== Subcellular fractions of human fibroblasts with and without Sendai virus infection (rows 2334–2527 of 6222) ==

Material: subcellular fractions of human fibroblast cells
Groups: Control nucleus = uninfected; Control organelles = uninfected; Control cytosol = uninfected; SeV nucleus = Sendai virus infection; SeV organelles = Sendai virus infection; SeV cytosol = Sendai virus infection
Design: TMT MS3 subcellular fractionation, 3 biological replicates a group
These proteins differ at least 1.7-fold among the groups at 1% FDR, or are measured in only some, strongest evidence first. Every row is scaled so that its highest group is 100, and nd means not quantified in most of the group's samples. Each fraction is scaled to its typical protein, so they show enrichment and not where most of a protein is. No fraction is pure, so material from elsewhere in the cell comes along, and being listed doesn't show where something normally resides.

symbol	name	Control nucleus	Control organelles	Control cytosol	SeV nucleus	SeV organelles	SeV cytosol
BCL2L13	Bcl-2-like protein 13	74	100	26	66	96	24
RMND1	Required for meiotic nuclear division protein 1 homolog	55	100	19	58	82	21
QTRT2	Queuine tRNA-ribosyltransferase accessory subunit 2	26	24	96	24	23	100
CAST	Calpastatin	22	38	100	21	34	92
PRKD3	Serine/threonine-protein kinase D3	22	36	86	21	36	100
MRPS9	Small ribosomal subunit protein uS9m	82	100	22	95	92	20
UBR1	E3 ubiquitin-protein ligase UBR1	20	21	89	20	20	100
PLCD1	1-phosphatidylinositol 4,5-bisphosphate phosphodiesterase delta-1	25	47	92	22	47	100
SASH1	SAM and SH3 domain-containing protein 1	19	27	96	18	30	100
AP1M1	AP-1 complex subunit mu-1	22	47	100	26	55	99
TNIP1	TNFAIP3-interacting protein 1	23	39	100	51	94	74
ZC3H13	Zinc finger CCCH domain-containing protein 13	85	28	24	100	24	18
ZNF800	Zinc finger protein 800	100	26	25	97	22	21
RAVER1	Ribonucleoprotein PTB-binding 1	97	24	27	100	23	29
STAT5A	Signal transducer and activator of transcription 5A	21	28	100	20	29	95
TRMT112	Multifunctional methyltransferase subunit TRM112-like protein	38	21	100	40	21	97
CHAF1B	Chromatin assembly factor 1 subunit B	92	25	24	100	22	23
TBX3	T-box transcription factor TBX3	98	24	30	100	23	25
B4GALT4	Beta-1,4-galactosyltransferase 4	54	100	23	51	92	24
TTYH3	Protein tweety homolog 3	35	89	15	37	100	17
CDC123	Translation initiation factor eIF2 assembly protein	18	22	97	20	28	100
ZC3H15	Zinc finger CCCH domain-containing protein 15	40	100	26	40	93	22
ARID2	AT-rich interactive domain-containing protein 2	100	25	21	94	23	20
BLM	RecQ-like DNA helicase BLM	100	24	13	91	19	12
TXNL4A	Thioredoxin-like protein 4A	100	29	49	90	23	52
RPUSD2	Pseudouridylate synthase RPUSD2	49	20	89	45	20	100
TMEM51	Transmembrane protein 51	47	72	17	62	100	17
PSMC6	26S proteasome regulatory subunit 10B	35	27	95	38	27	100
SUMO3	Small ubiquitin-related modifier 3	100	24	63	90	19	74
ATL3	Atlastin-3	52	100	19	55	95	20
ENPP1	Ectonucleotide pyrophosphatase/phosphodiesterase family member 1	73	100	15	65	94	15
POLR2I	DNA-directed RNA polymerase II subunit RPB9	86	21	84	100	20	96
RRP9	U3 small nucleolar RNA-interacting protein 2	100	19	27	97	18	33
HGH1	Protein HGH1 homolog	23	29	100	24	33	94
GPX8	Probable glutathione peroxidase 8	100	82	21	87	77	19
ELAVL1	ELAV-like protein 1	100	49	28	98	51	24
GALNT6	Polypeptide N-acetylgalactosaminyltransferase 6	46	100	19	48	89	22
IPO5	Importin-5	22	33	95	22	41	100
TBC1D20	TBC1 domain family member 20	71	100	17	72	98	16
UTRN	Utrophin	100	86	31	97	87	30
PES1	Pescadillo homolog	100	26	35	93	24	33
INF2	Inverted formin-2	26	33	100	25	38	89
CUTC	Copper homeostasis protein cutC homolog	100	17	34	86	17	33
PDE4DIP	Myomegalin	22	23	100	21	30	88
KCTD21	BTB/POZ domain-containing protein KCTD21	23	28	96	22	28	100
MICU3	Calcium uptake protein 3, mitochondrial	62	100	18	62	84	22
NR3C1	Glucocorticoid receptor	29	24	93	31	24	100
SMC6	Structural maintenance of chromosomes protein 6	93	28	25	100	25	23
HCFC1	Host cell factor 1	100	23	30	99	23	32
STT3A	Dolichyl-diphosphooligosaccharide--protein glycosyltransferase subunit STT3A	74	100	22	74	88	23
LEO1	RNA polymerase-associated protein LEO1	100	21	49	90	14	38
MGAT5	Alpha-1,6-mannosylglycoprotein 6-beta-N-acetylglucosaminyltransferase A	44	100	21	51	90	22
PSME3	Proteasome activator complex subunit 3	100	23	84	83	22	90
RCAN3	Calcipressin-3	12	16	100	13	17	94
GPATCH11	G patch domain-containing protein 11	45	20	82	47	19	100
PLXND1	Plexin-D1	64	100	24	64	96	23
ZHX3	Zinc fingers and homeoboxes protein 3	100	21	45	99	19	42
PNPLA8	Calcium-independent phospholipase A2-gamma	66	100	23	66	90	20
LAMTOR2	Ragulator complex protein LAMTOR2	34	100	21	31	86	24
MRPS34	Small ribosomal subunit protein mS34	83	100	23	76	90	22
STAG2	Cohesin subunit SA-2	100	22	19	98	19	19
ARAP1	Arf-GAP with Rho-GAP domain, ANK repeat and PH domain-containing protein 1	24	40	100	25	41	100
LAMP1	Lysosome-associated membrane glycoprotein 1	30	91	22	27	100	22
DDX31	ATP-dependent DNA helicase DDX31	100	28	22	99	20	18
IGF2R	Cation-independent mannose-6-phosphate receptor	31	100	21	29	88	20
MIX23	Protein MIX23	75	100	28	71	88	23
LRRC41	Leucine-rich repeat-containing protein 41	95	26	29	100	27	27
HEG1	Protein HEG homolog 1	52	97	23	48	100	22
SEPTIN11	Septin-11	92	92	28	87	100	26
CHLSN	Protein cholesin	94	37	20	100	30	19
LYSMD2	LysM and putative peptidoglycan-binding domain-containing protein 2	16	10	91	15	14	100
COPS8	COP9 signalosome complex subunit 8	37	21	100	37	20	99
DCUN1D1	DCN1-like protein 1	40	20	89	40	21	100
ITGA6	Integrin alpha-6	56	100	24	50	94	23
GPD2	Glycerol-3-phosphate dehydrogenase, mitochondrial	90	100	27	88	98	26
MT-CO2	Cytochrome c oxidase subunit 2	79	100	19	66	88	19
MRPS15	Small ribosomal subunit protein uS15m	74	100	19	65	86	21
TM9SF2	Transmembrane 9 superfamily member 2	35	100	22	40	90	20
CHMP3	Charged multivesicular body protein 3	17	26	90	19	32	100
CLPB	Mitochondrial disaggregase	84	100	25	81	90	23
COG3	Conserved oligomeric Golgi complex subunit 3	30	53	92	27	58	100
C1orf52	UPF0690 protein C1orf52	36	19	78	31	20	100
GINS1	DNA replication complex GINS protein PSF1	28	15	90	21	15	100
AKAP13	A-kinase anchor protein 13	27	63	99	26	61	100
GSTT1	Glutathione S-transferase theta-1	9	14	100	9	15	94
TMEM30A	Cell cycle control protein 50A	72	100	22	71	98	21
APP	Amyloid-beta precursor protein	49	97	25	54	100	24
DNTTIP1	Deoxynucleotidyltransferase terminal-interacting protein 1	98	23	19	100	16	17
SF3B5	Splicing factor 3B subunit 5	100	19	23	92	11	19
LMAN2	Vesicular integral-membrane protein VIP36	46	100	25	48	99	25
PML	Protein PML	89	25	46	100	24	53
PEX5	Peroxisomal targeting signal 1 receptor	14	21	97	16	23	100
NCSTN	Nicastrin	37	100	20	37	97	17
TMEM263	Transmembrane protein 263	25	44	95	21	42	100
PAPSS1	Bifunctional 3'-phosphoadenosine 5'-phosphosulfate synthase 1	30	19	100	26	22	97
PKN1	Serine/threonine-protein kinase N1	26	55	100	24	57	94
FZD7	Frizzled-7	62	100	9	50	75	9
PGRMC1	Membrane-associated progesterone receptor component 1	80	100	22	73	93	21
PRPF38B	Pre-mRNA-splicing factor 38B	98	25	24	100	20	20
UNC119B	Protein unc-119 homolog B	25	26	96	27	28	100
PLEKHO2	Pleckstrin homology domain-containing family O member 2	19	29	100	19	34	93
HTT	Huntingtin	21	34	100	19	43	97
CHERP	Calcium homeostasis endoplasmic reticulum protein	100	22	24	95	19	21
CASP4	Caspase-4	19	25	100	21	32	97
SLC12A2	Solute carrier family 12 member 2	66	100	21	61	94	19
SAP130	Histone deacetylase complex subunit SAP130	100	24	18	94	22	17
NT5DC3	5'-nucleotidase domain-containing protein 3	75	100	27	70	88	24
HEATR3	HEAT repeat-containing protein 3	63	24	86	54	23	100
AKT1S1	Proline-rich AKT1 substrate 1	18	18	100	19	21	96
CHST14	Carbohydrate sulfotransferase 14	45	100	19	42	90	19
LRP1	Prolow-density lipoprotein receptor-related protein 1	43	100	20	40	84	18
LCLAT1	Lysocardiolipin acyltransferase 1	84	100	26	79	100	23
PARP2	Poly [ADP-ribose] polymerase 2	100	28	18	86	26	16
JUN	Transcription factor Jun	52	10	13	100	10	13
TCIRG1	V-type proton ATPase 116 kDa subunit a 3	44	95	23	45	100	23
LRP10	Low-density lipoprotein receptor-related protein 10	41	91	19	44	100	22
ZNF592	Zinc finger protein 592	45	17	15	100	16	9
DDB1	DNA damage-binding protein 1	89	26	95	98	22	100
PAF1	RNA polymerase II-associated factor 1 homolog	97	19	40	100	21	38
TBK1	Serine/threonine-protein kinase TBK1	25	42	100	24	36	82
PSMD1	26S proteasome non-ATPase regulatory subunit 1	28	26	100	29	25	100
PHF5A	PHD finger-like domain-containing protein 5A	100	16	31	85	17	30
NAPG	Gamma-soluble NSF attachment protein	27	49	94	26	49	100
TMED8	Protein TMED8	17	25	86	17	24	100
ARID4B	AT-rich interactive domain-containing protein 4B	85	25	25	100	18	25
SFSWAP	Splicing factor, suppressor of white-apricot homolog	95	24	26	100	22	24
DCTN5	Dynactin subunit 5	25	37	94	30	36	100
TRAF1	TNF receptor-associated factor 1	13	13	28	42	63	100
CCDC86	Coiled-coil domain-containing protein 86	100	25	25	96	20	21
EXOSC1	Exosome complex component CSL4	91	28	47	100	23	44
METTL3	N(6)-adenosine-methyltransferase catalytic subunit METTL3	83	25	81	91	25	100
NLN	Neurolysin, mitochondrial	29	37	98	27	34	100
KBTBD4	Kelch repeat and BTB domain-containing protein 4	29	17	98	24	15	100
SPDL1	Protein Spindly	71	25	100	63	23	91
TJAP1	Tight junction-associated protein 1	23	39	100	21	30	98
DCAF1	DDB1- and CUL4-associated factor 1	100	28	55	99	24	58
ACYP2	Acylphosphatase-2	20	27	85	21	28	100
THG1L	Probable tRNA(His) guanylyltransferase	24	30	100	23	30	95
NHP2	H/ACA ribonucleoprotein complex subunit 2	100	23	18	88	20	17
NCDN	Neurochondrin	18	32	100	19	43	97
HLA-A	HLA class I histocompatibility antigen, A alpha chain	55	88	21	62	100	17
SH3RF1	E3 ubiquitin-protein ligase SH3RF1	23	40	100	25	39	96
HMGN2	Non-histone chromosomal protein HMG-17	84	22	7	100	12	7
TRNT1	CCA tRNA nucleotidyltransferase 1, mitochondrial	30	29	88	29	27	100
NFATC2IP	NFATC2-interacting protein	27	20	89	25	20	100
GMNN	Geminin	59	18	100	51	19	92
CBLL1	E3 ubiquitin-protein ligase Hakai	98	20	23	100	14	20
EZH2	Histone-lysine N-methyltransferase EZH2	100	21	34	94	20	29
HSPG2	Basement membrane-specific heparan sulfate proteoglycan core protein	100	51	26	97	55	25
APOO	MICOS complex subunit MIC26	100	70	10	93	86	10
SEPTIN2	Septin-2	85	98	29	77	100	30
PBX3	Pre-B-cell leukemia transcription factor 3	100	23	30	90	19	33
CD2BP2	CD2 antigen cytoplasmic tail-binding protein 2	58	21	100	52	19	100
ABR	Active breakpoint cluster region-related protein	27	51	96	25	50	100
NOP9	Nucleolar protein 9	100	36	22	95	28	22
WDR74	WD repeat-containing protein 74	91	28	20	100	23	19
KIAA2013	Uncharacterized protein KIAA2013	49	100	20	46	96	21
PFDN6	Prefoldin subunit 6	22	35	100	22	40	89
CISD2	CDGSH iron-sulfur domain-containing protein 2	75	100	17	76	77	19
NDUFS5	NADH dehydrogenase [ubiquinone] iron-sulfur protein 5	100	93	23	90	80	14
FAP	Prolyl endopeptidase FAP	50	100	24	47	96	27
TOX2	TOX high mobility group box family member 2	100	23	81	81	20	76
MDP1	Magnesium-dependent phosphatase 1	16	26	100	16	22	92
CIAO3	Cytosolic iron-sulfur assembly component 3	14	17	93	15	17	100
M6PR	Cation-dependent mannose-6-phosphate receptor	22	81	38	22	100	33
CHCHD1	Small ribosomal subunit protein mS37	64	100	14	62	88	14
BARD1	BRCA1-associated RING domain protein 1	99	28	22	100	22	18
MB21D2	Nucleotidyltransferase MB21D2	24	38	87	24	40	100
OGDH	2-oxoglutarate dehydrogenase complex component E1	81	100	28	72	86	27
ZYG11B	Protein zyg-11 homolog B	24	29	96	24	28	100
ROR1	Inactive tyrosine-protein kinase transmembrane receptor ROR1	51	100	22	44	87	13
SLC2A3	Solute carrier family 2, facilitated glucose transporter member 3	58	97	15	48	100	15
LANCL1	Glutathione S-transferase LANCL1	22	28	100	25	29	90
AK4	Adenylate kinase 4, mitochondrial	86	100	25	77	83	20
PPCS	Phosphopantothenate--cysteine ligase	19	41	94	19	45	100
C2orf69	Mitochondrial protein C2orf69	24	33	88	21	30	100
TPD52L1	Tumor protein D53	20	44	82	20	51	100
AP1G1	AP-1 complex subunit gamma-1	25	46	99	26	52	100
KPNA4	Importin subunit alpha-3	31	29	93	30	29	100
EBAG9	Receptor-binding cancer antigen expressed on SiSo cells	51	100	13	50	79	12
DDX19B	ATP-dependent RNA helicase DDX19B	23	29	100	26	30	94
RRAS2	Ras-related protein R-Ras2	61	100	23	62	100	25
SYNRG	Synergin gamma	26	59	92	25	55	100
PRDX5	Peroxiredoxin-5, mitochondrial	30	33	95	28	32	100
MMUT	Methylmalonyl-CoA mutase, mitochondrial	84	100	27	80	95	28
NDUFA7	NADH dehydrogenase [ubiquinone] 1 alpha subcomplex subunit 7	86	100	19	78	92	19
UCHL5	Ubiquitin carboxyl-terminal hydrolase isozyme L5	42	24	93	40	21	100
PIP5K1A	Phosphatidylinositol 4-phosphate 5-kinase type-1 alpha	59	90	24	58	100	22
CDCA8	Borealin	97	34	20	100	20	16
PSMG1	Proteasome assembly chaperone 1	18	19	89	18	18	100
ZCCHC9	Zinc finger CCHC domain-containing protein 9	98	35	27	100	31	21
LRRFIP2	Leucine-rich repeat flightless-interacting protein 2	43	24	96	42	28	100
CLCC1	Chloride channel CLIC-like protein 1	72	100	21	73	87	22
CHD7	Chromodomain-helicase-DNA-binding protein 7	97	22	21	100	19	20